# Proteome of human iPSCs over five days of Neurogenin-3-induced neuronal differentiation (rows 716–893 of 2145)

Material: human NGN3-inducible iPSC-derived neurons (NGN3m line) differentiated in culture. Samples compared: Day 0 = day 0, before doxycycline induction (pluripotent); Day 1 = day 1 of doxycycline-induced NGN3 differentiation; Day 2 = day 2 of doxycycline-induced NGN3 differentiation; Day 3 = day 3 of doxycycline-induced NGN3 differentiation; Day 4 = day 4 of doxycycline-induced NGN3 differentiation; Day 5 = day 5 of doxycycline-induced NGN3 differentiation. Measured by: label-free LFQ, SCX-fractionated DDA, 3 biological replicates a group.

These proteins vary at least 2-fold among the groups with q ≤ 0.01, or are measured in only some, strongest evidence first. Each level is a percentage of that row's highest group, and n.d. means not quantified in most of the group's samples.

• CDCA5; Day 0 = 100, Day 1 = 80, Day 2 = 61, Day 3 = 45, Day 4 = 25, Day 5 = n.d.
• NRAS; Day 0 = 33, Day 1 = 41, Day 2 = 37, Day 3 = 38, Day 4 = 54, Day 5 = 100
• ROBO1; Day 0 = 22, Day 1 = 16, Day 2 = 39, Day 3 = 78, Day 4 = 100, Day 5 = 87
• MPP7; Day 0 = 32, Day 1 = 83, Day 2 = 100, Day 3 = 89, Day 4 = 94, Day 5 = 72
• C12orf57; Day 0 = 30, Day 1 = 79, Day 2 = 100, Day 3 = 72, Day 4 = 48, Day 5 = 32
• HPRT1; Day 0 = 100, Day 1 = 82, Day 2 = 89, Day 3 = 82, Day 4 = 49, Day 5 = 34
• UPF3B; Day 0 = 100, Day 1 = 82, Day 2 = 77, Day 3 = 47, Day 4 = 43, Day 5 = 31
• SMARCAD1; Day 0 = 88, Day 1 = 100, Day 2 = 86, Day 3 = 76, Day 4 = 62, Day 5 = 36
• TUBB4A; Day 0 = 59, Day 1 = 67, Day 2 = 49, Day 3 = 37, Day 4 = 63, Day 5 = 100
• VAPA; Day 0 = 35, Day 1 = 46, Day 2 = 67, Day 3 = 76, Day 4 = 100, Day 5 = 97
• MAP7; Day 0 = 100, Day 1 = 79, Day 2 = 32, Day 3 = n.d., Day 4 = n.d., Day 5 = n.d.
• MICAL3; Day 0 = n.d., Day 1 = 27, Day 2 = 59, Day 3 = 84, Day 4 = 100, Day 5 = 89
• CACYBP; Day 0 = 75, Day 1 = 98, Day 2 = 100, Day 3 = 84, Day 4 = 70, Day 5 = 40
• CHORDC1; Day 0 = 62, Day 1 = 95, Day 2 = 100, Day 3 = 67, Day 4 = 54, Day 5 = 39
• EEF2; Day 0 = 96, Day 1 = 100, Day 2 = 85, Day 3 = 75, Day 4 = 59, Day 5 = 44
• PYGB; Day 0 = 56, Day 1 = 41, Day 2 = 35, Day 3 = 37, Day 4 = 61, Day 5 = 100
• PPP1R12A; Day 0 = 100, Day 1 = 81, Day 2 = 71, Day 3 = 60, Day 4 = 51, Day 5 = 38
• MATR3; Day 0 = 36, Day 1 = 53, Day 2 = 51, Day 3 = 57, Day 4 = 68, Day 5 = 100
• ABHD10; Day 0 = 30, Day 1 = 33, Day 2 = 46, Day 3 = 61, Day 4 = 67, Day 5 = 100
• EEPD1; Day 0 = n.d., Day 1 = 31, Day 2 = 39, Day 3 = 45, Day 4 = 76, Day 5 = 100
• CBX8; Day 0 = n.d., Day 1 = n.d., Day 2 = 26, Day 3 = 46, Day 4 = 60, Day 5 = 100
• SERPINB9; Day 0 = 100, Day 1 = 85, Day 2 = 65, Day 3 = 51, Day 4 = 46, Day 5 = 35
• BSG; Day 0 = 100, Day 1 = 71, Day 2 = 50, Day 3 = 35, Day 4 = 47, Day 5 = 50
• SH3GL2; Day 0 = 45, Day 1 = 74, Day 2 = 100, Day 3 = 76, Day 4 = 52, Day 5 = 36
• CLPP; Day 0 = 36, Day 1 = 43, Day 2 = 51, Day 3 = 70, Day 4 = 72, Day 5 = 100
• CLIP1; Day 0 = 51, Day 1 = 38, Day 2 = 31, Day 3 = 40, Day 4 = 76, Day 5 = 100
• TOP2B; Day 0 = 40, Day 1 = 46, Day 2 = 50, Day 3 = 56, Day 4 = 77, Day 5 = 100
• NRDC; Day 0 = 88, Day 1 = 100, Day 2 = 90, Day 3 = 80, Day 4 = 62, Day 5 = 35
• AP2A2; Day 0 = 36, Day 1 = 41, Day 2 = 46, Day 3 = 69, Day 4 = 68, Day 5 = 100
• EPHB2; Day 0 = 21, Day 1 = 35, Day 2 = 48, Day 3 = 53, Day 4 = 82, Day 5 = 100
• CAMK2G; Day 0 = 53, Day 1 = 33, Day 2 = 45, Day 3 = 49, Day 4 = 64, Day 5 = 100
• RPS2; Day 0 = 100, Day 1 = 71, Day 2 = 66, Day 3 = 62, Day 4 = 48, Day 5 = 40
• CIP2A; Day 0 = 89, Day 1 = 96, Day 2 = 100, Day 3 = 86, Day 4 = 46, Day 5 = 36
• PFN1; Day 0 = 100, Day 1 = 100, Day 2 = 97, Day 3 = 71, Day 4 = 56, Day 5 = 45
• SEMA4C; Day 0 = 65, Day 1 = 35, Day 2 = n.d., Day 3 = 37, Day 4 = 82, Day 5 = 100
• CDC42BPB; Day 0 = 38, Day 1 = 29, Day 2 = 41, Day 3 = 44, Day 4 = 72, Day 5 = 100
• ADD2; Day 0 = 53, Day 1 = 46, Day 2 = 43, Day 3 = 45, Day 4 = 72, Day 5 = 100
• TBPL1; Day 0 = 36, Day 1 = 61, Day 2 = 65, Day 3 = 100, Day 4 = 74, Day 5 = 48
• SLC12A7; Day 0 = 25, Day 1 = n.d., Day 2 = n.d., Day 3 = 20, Day 4 = 29, Day 5 = 100
• CCDC25; Day 0 = 42, Day 1 = 62, Day 2 = 80, Day 3 = 100, Day 4 = 61, Day 5 = 30
• CHEK2; Day 0 = 100, Day 1 = 65, Day 2 = 71, Day 3 = 52, Day 4 = 34, Day 5 = 25
• GNAZ; Day 0 = n.d., Day 1 = n.d., Day 2 = n.d., Day 3 = n.d., Day 4 = 24, Day 5 = 100
• BCL7A; Day 0 = n.d., Day 1 = 28, Day 2 = 51, Day 3 = 75, Day 4 = 91, Day 5 = 100
• UBA2; Day 0 = 80, Day 1 = 84, Day 2 = 89, Day 3 = 100, Day 4 = 69, Day 5 = 40
• CDH6; Day 0 = n.d., Day 1 = n.d., Day 2 = n.d., Day 3 = n.d., Day 4 = 28, Day 5 = 100
• LEMD2; Day 0 = 42, Day 1 = 33, Day 2 = 37, Day 3 = 41, Day 4 = 45, Day 5 = 100
• ISL1; Day 0 = n.d., Day 1 = n.d., Day 2 = n.d., Day 3 = 29, Day 4 = 100, Day 5 = 95
• PRRC2C; Day 0 = 100, Day 1 = 91, Day 2 = 76, Day 3 = 71, Day 4 = 63, Day 5 = 39
• H2AZ2/H2AZ1; Day 0 = 15, Day 1 = 88, Day 2 = 82, Day 3 = 78, Day 4 = 100, Day 5 = 69
• CNTFR; Day 0 = n.d., Day 1 = n.d., Day 2 = n.d., Day 3 = n.d., Day 4 = 29, Day 5 = 100
• TUBA4A; Day 0 = 32, Day 1 = 70, Day 2 = 100, Day 3 = 86, Day 4 = 54, Day 5 = 93
• CTNND1; Day 0 = 39, Day 1 = 52, Day 2 = 52, Day 3 = 41, Day 4 = 59, Day 5 = 100
• GSTO1; Day 0 = 48, Day 1 = 71, Day 2 = 100, Day 3 = 100, Day 4 = 73, Day 5 = 42
• DYNC1LI2; Day 0 = 39, Day 1 = 46, Day 2 = 44, Day 3 = 49, Day 4 = 72, Day 5 = 100
• SCD; Day 0 = 92, Day 1 = 100, Day 2 = 45, Day 3 = 32, Day 4 = 44, Day 5 = 80
• DYNLT1; Day 0 = 31, Day 1 = 43, Day 2 = 56, Day 3 = 61, Day 4 = 84, Day 5 = 100
• NOA1; Day 0 = 100, Day 1 = 52, Day 2 = 40, Day 3 = 30, Day 4 = 29, Day 5 = 45
• POMP; Day 0 = 100, Day 1 = 63, Day 2 = 51, Day 3 = 41, Day 4 = 28, Day 5 = n.d.
• SPAG5; Day 0 = 90, Day 1 = 96, Day 2 = 100, Day 3 = 76, Day 4 = 21, Day 5 = n.d.
• PKM; Day 0 = 43, Day 1 = 64, Day 2 = 100, Day 3 = 100, Day 4 = 81, Day 5 = 69
• WDR44; Day 0 = 100, Day 1 = 90, Day 2 = 70, Day 3 = 54, Day 4 = 50, Day 5 = 37
• TDRKH; Day 0 = 34, Day 1 = 49, Day 2 = 70, Day 3 = 63, Day 4 = 84, Day 5 = 100
• NIPSNAP1; Day 0 = 34, Day 1 = 38, Day 2 = 44, Day 3 = 44, Day 4 = 61, Day 5 = 100
• ILKAP; Day 0 = 35, Day 1 = 51, Day 2 = 76, Day 3 = 100, Day 4 = 77, Day 5 = 47
• CD59; Day 0 = 18, Day 1 = 41, Day 2 = 100, Day 3 = 93, Day 4 = 84, Day 5 = 74
• JADE1; Day 0 = 100, Day 1 = n.d., Day 2 = n.d., Day 3 = n.d., Day 4 = 23, Day 5 = n.d.
• ZSCAN10; Day 0 = 100, Day 1 = 24, Day 2 = n.d., Day 3 = n.d., Day 4 = n.d., Day 5 = n.d.
• OTUD4; Day 0 = 100, Day 1 = 80, Day 2 = 74, Day 3 = 62, Day 4 = 59, Day 5 = 32
• PALM2AKAP2; Day 0 = 63, Day 1 = 100, Day 2 = 85, Day 3 = 54, Day 4 = 35, Day 5 = 29
• MBD1; Day 0 = n.d., Day 1 = 30, Day 2 = 43, Day 3 = 48, Day 4 = 69, Day 5 = 100
• PCM1; Day 0 = 100, Day 1 = 58, Day 2 = 54, Day 3 = 51, Day 4 = 47, Day 5 = 35
• DCTN4; Day 0 = 34, Day 1 = 37, Day 2 = 47, Day 3 = 51, Day 4 = 67, Day 5 = 100
• ATP5PD; Day 0 = 45, Day 1 = 42, Day 2 = 53, Day 3 = 57, Day 4 = 64, Day 5 = 100
• STBD1; Day 0 = n.d., Day 1 = n.d., Day 2 = 13, Day 3 = 48, Day 4 = 100, Day 5 = 91
• PPM1G; Day 0 = 100, Day 1 = 78, Day 2 = 75, Day 3 = 80, Day 4 = 61, Day 5 = 37
• ACSL4; Day 0 = 55, Day 1 = 56, Day 2 = 40, Day 3 = 42, Day 4 = 55, Day 5 = 100
• HNRNPR; Day 0 = 41, Day 1 = 49, Day 2 = 60, Day 3 = 57, Day 4 = 73, Day 5 = 100
• PDZD11; Day 0 = 70, Day 1 = 59, Day 2 = 55, Day 3 = 28, Day 4 = 46, Day 5 = 100
• PDLIM4; Day 0 = n.d., Day 1 = 32, Day 2 = 88, Day 3 = 100, Day 4 = 66, Day 5 = 34
• CSRP1; Day 0 = 81, Day 1 = 94, Day 2 = 100, Day 3 = 91, Day 4 = 66, Day 5 = 37
• NLN; Day 0 = 100, Day 1 = 78, Day 2 = 54, Day 3 = 42, Day 4 = 46, Day 5 = 52
• ATF7IP; Day 0 = 100, Day 1 = 83, Day 2 = 66, Day 3 = 48, Day 4 = 43, Day 5 = 34
• NDRG4; Day 0 = n.d., Day 1 = n.d., Day 2 = n.d., Day 3 = 25, Day 4 = 57, Day 5 = 100
• HSPA1B/HSPA1A; Day 0 = 57, Day 1 = 84, Day 2 = 100, Day 3 = 73, Day 4 = 51, Day 5 = 41
• SAE1; Day 0 = 72, Day 1 = 90, Day 2 = 100, Day 3 = 94, Day 4 = 84, Day 5 = 32
• YBX3; Day 0 = 88, Day 1 = 100, Day 2 = 90, Day 3 = 52, Day 4 = 48, Day 5 = 32
• CIRBP; Day 0 = 39, Day 1 = 42, Day 2 = 43, Day 3 = 68, Day 4 = 86, Day 5 = 100
• IDE; Day 0 = 89, Day 1 = 100, Day 2 = 84, Day 3 = 65, Day 4 = 54, Day 5 = 36
• TUFM; Day 0 = 51, Day 1 = 43, Day 2 = 44, Day 3 = 53, Day 4 = 58, Day 5 = 100
• DCTN3; Day 0 = 30, Day 1 = 33, Day 2 = 47, Day 3 = 60, Day 4 = 72, Day 5 = 100
• EIF2AK4; Day 0 = 100, Day 1 = 56, Day 2 = 41, Day 3 = 41, Day 4 = 28, Day 5 = 30
• PRX; Day 0 = n.d., Day 1 = 21, Day 2 = 100, Day 3 = 50, Day 4 = 20, Day 5 = n.d.
• EIF4B; Day 0 = 100, Day 1 = 89, Day 2 = 74, Day 3 = 64, Day 4 = 39, Day 5 = 33
• SWAP70; Day 0 = 88, Day 1 = 100, Day 2 = 89, Day 3 = 62, Day 4 = 55, Day 5 = 38
• ZNF318; Day 0 = 43, Day 1 = 32, Day 2 = 45, Day 3 = 53, Day 4 = 95, Day 5 = 100
• POGLUT2; Day 0 = 26, Day 1 = 70, Day 2 = 69, Day 3 = 100, Day 4 = 89, Day 5 = 89
• GFPT1; Day 0 = 100, Day 1 = 93, Day 2 = 77, Day 3 = 63, Day 4 = 53, Day 5 = 42
• RBM3; Day 0 = 28, Day 1 = 50, Day 2 = 53, Day 3 = 71, Day 4 = 82, Day 5 = 100
• MYO1C; Day 0 = 100, Day 1 = 50, Day 2 = 44, Day 3 = 31, Day 4 = 33, Day 5 = 81
• CTH; Day 0 = 88, Day 1 = 100, Day 2 = 81, Day 3 = 54, Day 4 = 48, Day 5 = 32
• ARMCX2; Day 0 = 100, Day 1 = 68, Day 2 = 38, Day 3 = 31, Day 4 = 50, Day 5 = 57
• SNRPE; Day 0 = 100, Day 1 = 19, Day 2 = 28, Day 3 = 41, Day 4 = 35, Day 5 = 76
• ABRACL; Day 0 = 44, Day 1 = 100, Day 2 = 72, Day 3 = 40, Day 4 = 30, Day 5 = 25
• SLC25A4; Day 0 = 27, Day 1 = 36, Day 2 = 36, Day 3 = 41, Day 4 = 61, Day 5 = 100
• PGD; Day 0 = 85, Day 1 = 100, Day 2 = 80, Day 3 = 73, Day 4 = 65, Day 5 = 45
• SUB1; Day 0 = 71, Day 1 = 86, Day 2 = 95, Day 3 = 100, Day 4 = 84, Day 5 = 36
• CNN1; Day 0 = 100, Day 1 = 45, Day 2 = 24, Day 3 = n.d., Day 4 = n.d., Day 5 = n.d.
• LACTB2; Day 0 = 50, Day 1 = 91, Day 2 = 100, Day 3 = 78, Day 4 = 65, Day 5 = 33
• CNDP2; Day 0 = 100, Day 1 = 96, Day 2 = 83, Day 3 = 66, Day 4 = 63, Day 5 = 44
• RBM15B; Day 0 = 31, Day 1 = 32, Day 2 = 34, Day 3 = 47, Day 4 = 69, Day 5 = 100
• PTGES3; Day 0 = 56, Day 1 = 97, Day 2 = 100, Day 3 = 79, Day 4 = 67, Day 5 = 37
• GPI; Day 0 = 100, Day 1 = 100, Day 2 = 84, Day 3 = 80, Day 4 = 56, Day 5 = 43
• RP2; Day 0 = n.d., Day 1 = 31, Day 2 = 31, Day 3 = 42, Day 4 = 66, Day 5 = 100
• RRM1; Day 0 = 89, Day 1 = 100, Day 2 = 100, Day 3 = 76, Day 4 = 45, Day 5 = 40
• TSTD1; Day 0 = 100, Day 1 = 95, Day 2 = 66, Day 3 = n.d., Day 4 = 33, Day 5 = n.d.
• NAA50; Day 0 = 100, Day 1 = 73, Day 2 = 59, Day 3 = 49, Day 4 = 34, Day 5 = 36
• UBE2E2/UBE2E3; Day 0 = 96, Day 1 = 92, Day 2 = 84, Day 3 = 100, Day 4 = 70, Day 5 = 30
• GNG3; Day 0 = n.d., Day 1 = n.d., Day 2 = n.d., Day 3 = n.d., Day 4 = 23, Day 5 = 100
• DNA2; Day 0 = 100, Day 1 = 98, Day 2 = 62, Day 3 = 47, Day 4 = 31, Day 5 = n.d.
• RPL24; Day 0 = 100, Day 1 = 72, Day 2 = 68, Day 3 = 55, Day 4 = 45, Day 5 = 40
• RPS28; Day 0 = 87, Day 1 = 100, Day 2 = 86, Day 3 = 60, Day 4 = 51, Day 5 = 30
• ARSB; Day 0 = 34, Day 1 = 46, Day 2 = 48, Day 3 = 78, Day 4 = 100, Day 5 = 99
• HLA-A; Day 0 = 100, Day 1 = 70, Day 2 = 54, Day 3 = 37, Day 4 = 31, Day 5 = 29
• IGSF8; Day 0 = 25, Day 1 = 52, Day 2 = 53, Day 3 = 35, Day 4 = 50, Day 5 = 100
• ANK1; Day 0 = 15, Day 1 = n.d., Day 2 = n.d., Day 3 = 26, Day 4 = 43, Day 5 = 100
• FABP7; Day 0 = 80, Day 1 = 100, Day 2 = 100, Day 3 = 77, Day 4 = 63, Day 5 = 31
• PABPC1; Day 0 = 100, Day 1 = 99, Day 2 = 86, Day 3 = 71, Day 4 = 59, Day 5 = 43
• YJU2; Day 0 = 68, Day 1 = 100, Day 2 = 95, Day 3 = 91, Day 4 = 55, Day 5 = 28
• HSPA8; Day 0 = 83, Day 1 = 100, Day 2 = 100, Day 3 = 74, Day 4 = 57, Day 5 = 41
• FKBP3; Day 0 = 58, Day 1 = 100, Day 2 = 99, Day 3 = 66, Day 4 = 77, Day 5 = 37
• STK3; Day 0 = 69, Day 1 = 100, Day 2 = 88, Day 3 = 67, Day 4 = 58, Day 5 = 39
• NME1; Day 0 = 26, Day 1 = 42, Day 2 = 54, Day 3 = 100, Day 4 = 44, Day 5 = 18
• CS; Day 0 = 37, Day 1 = 37, Day 2 = 44, Day 3 = 56, Day 4 = 66, Day 5 = 100
• GPX8; Day 0 = 100, Day 1 = 81, Day 2 = 55, Day 3 = 43, Day 4 = 39, Day 5 = 28
• TXN; Day 0 = 47, Day 1 = 89, Day 2 = 85, Day 3 = 100, Day 4 = 73, Day 5 = 35
• ACP2; Day 0 = 61, Day 1 = n.d., Day 2 = 26, Day 3 = 93, Day 4 = 76, Day 5 = 100
• ZNF106; Day 0 = 100, Day 1 = 62, Day 2 = 63, Day 3 = 44, Day 4 = 35, Day 5 = 31
• MORF4L1; Day 0 = 76, Day 1 = 100, Day 2 = 69, Day 3 = 52, Day 4 = 40, Day 5 = 26
• PLEKHA6; Day 0 = n.d., Day 1 = n.d., Day 2 = n.d., Day 3 = 22, Day 4 = 52, Day 5 = 100
• DIAPH1; Day 0 = 83, Day 1 = 100, Day 2 = 83, Day 3 = 66, Day 4 = 51, Day 5 = 42
• FNDC3A; Day 0 = 24, Day 1 = 42, Day 2 = 76, Day 3 = 72, Day 4 = 100, Day 5 = 88
• HACL1; Day 0 = 100, Day 1 = 79, Day 2 = 57, Day 3 = 41, Day 4 = 45, Day 5 = 31
• NBN; Day 0 = 100, Day 1 = 80, Day 2 = 79, Day 3 = 82, Day 4 = 77, Day 5 = 37
• PFAS; Day 0 = 89, Day 1 = 100, Day 2 = 95, Day 3 = 94, Day 4 = 66, Day 5 = 45
• ATP6V0D1; Day 0 = 34, Day 1 = 49, Day 2 = 48, Day 3 = 61, Day 4 = 94, Day 5 = 100
• ANP32A; Day 0 = 68, Day 1 = 87, Day 2 = 100, Day 3 = 99, Day 4 = 80, Day 5 = 39
• ADI1; Day 0 = 50, Day 1 = 74, Day 2 = 100, Day 3 = 62, Day 4 = 54, Day 5 = 33
• MAPKAPK2; Day 0 = 32, Day 1 = 82, Day 2 = 100, Day 3 = 74, Day 4 = 63, Day 5 = 35
• PPAT; Day 0 = 92, Day 1 = 100, Day 2 = 92, Day 3 = 85, Day 4 = 62, Day 5 = 39
• ELMOD2; Day 0 = n.d., Day 1 = 32, Day 2 = 39, Day 3 = 78, Day 4 = 85, Day 5 = 100
• PSMG3; Day 0 = 100, Day 1 = 61, Day 2 = 44, Day 3 = 46, Day 4 = 48, Day 5 = 30
• GRPEL2; Day 0 = 83, Day 1 = 73, Day 2 = 45, Day 3 = 32, Day 4 = 46, Day 5 = 100
• TRA2A; Day 0 = 32, Day 1 = 41, Day 2 = 38, Day 3 = 59, Day 4 = 58, Day 5 = 100
• PLOD1; Day 0 = 47, Day 1 = 43, Day 2 = 81, Day 3 = 93, Day 4 = 94, Day 5 = 100
• RAP1GDS1; Day 0 = 37, Day 1 = 53, Day 2 = 66, Day 3 = 100, Day 4 = 100, Day 5 = 82
• MCM5; Day 0 = 84, Day 1 = 100, Day 2 = 81, Day 3 = 78, Day 4 = 62, Day 5 = 40
• DOCK7; Day 0 = 39, Day 1 = 44, Day 2 = 50, Day 3 = 55, Day 4 = 75, Day 5 = 100
• LRCH1; Day 0 = n.d., Day 1 = n.d., Day 2 = n.d., Day 3 = 28, Day 4 = 63, Day 5 = 100
• FBXO22; Day 0 = 16, Day 1 = 71, Day 2 = 82, Day 3 = 100, Day 4 = 53, Day 5 = 26
• HTATIP2; Day 0 = 86, Day 1 = 100, Day 2 = 84, Day 3 = 60, Day 4 = 39, Day 5 = 41
• FMN2; Day 0 = n.d., Day 1 = n.d., Day 2 = n.d., Day 3 = 27, Day 4 = 48, Day 5 = 100
• ATP5F1D; Day 0 = 23, Day 1 = 52, Day 2 = 67, Day 3 = 81, Day 4 = 66, Day 5 = 100
• IPO11; Day 0 = 76, Day 1 = 100, Day 2 = 88, Day 3 = 97, Day 4 = 70, Day 5 = 31
• TCF12; Day 0 = 32, Day 1 = 78, Day 2 = 68, Day 3 = 70, Day 4 = 100, Day 5 = 50
• RAB12; Day 0 = 100, Day 1 = 61, Day 2 = 36, Day 3 = 29, Day 4 = 34, Day 5 = 35
• POLD3; Day 0 = 100, Day 1 = 72, Day 2 = 61, Day 3 = 45, Day 4 = 29, Day 5 = n.d.
• GANAB; Day 0 = 41, Day 1 = 58, Day 2 = 61, Day 3 = 81, Day 4 = 82, Day 5 = 100
• GNA13; Day 0 = 37, Day 1 = 34, Day 2 = 35, Day 3 = 36, Day 4 = 54, Day 5 = 100
• LGALS3BP; Day 0 = 100, Day 1 = 44, Day 2 = n.d., Day 3 = 23, Day 4 = 39, Day 5 = 64
• GCLC; Day 0 = 100, Day 1 = 68, Day 2 = 56, Day 3 = 44, Day 4 = 37, Day 5 = 34
• GLO1; Day 0 = 55, Day 1 = 71, Day 2 = 100, Day 3 = 82, Day 4 = 60, Day 5 = 41
• EIF1AD; Day 0 = 84, Day 1 = 100, Day 2 = 78, Day 3 = 73, Day 4 = 45, Day 5 = 38
• IPO5; Day 0 = 100, Day 1 = 90, Day 2 = 76, Day 3 = 74, Day 4 = 49, Day 5 = 46
• RPL19; Day 0 = 94, Day 1 = 90, Day 2 = 100, Day 3 = 65, Day 4 = 74, Day 5 = 34
• ORC2; Day 0 = 92, Day 1 = 100, Day 2 = 87, Day 3 = 75, Day 4 = 67, Day 5 = 39
• PHGDH; Day 0 = 82, Day 1 = 100, Day 2 = 94, Day 3 = 65, Day 4 = 52, Day 5 = 49
• VWA5A; Day 0 = 100, Day 1 = 72, Day 2 = 40, Day 3 = 29, Day 4 = n.d., Day 5 = n.d.
• NAA25; Day 0 = 100, Day 1 = 94, Day 2 = 84, Day 3 = 73, Day 4 = 52, Day 5 = 37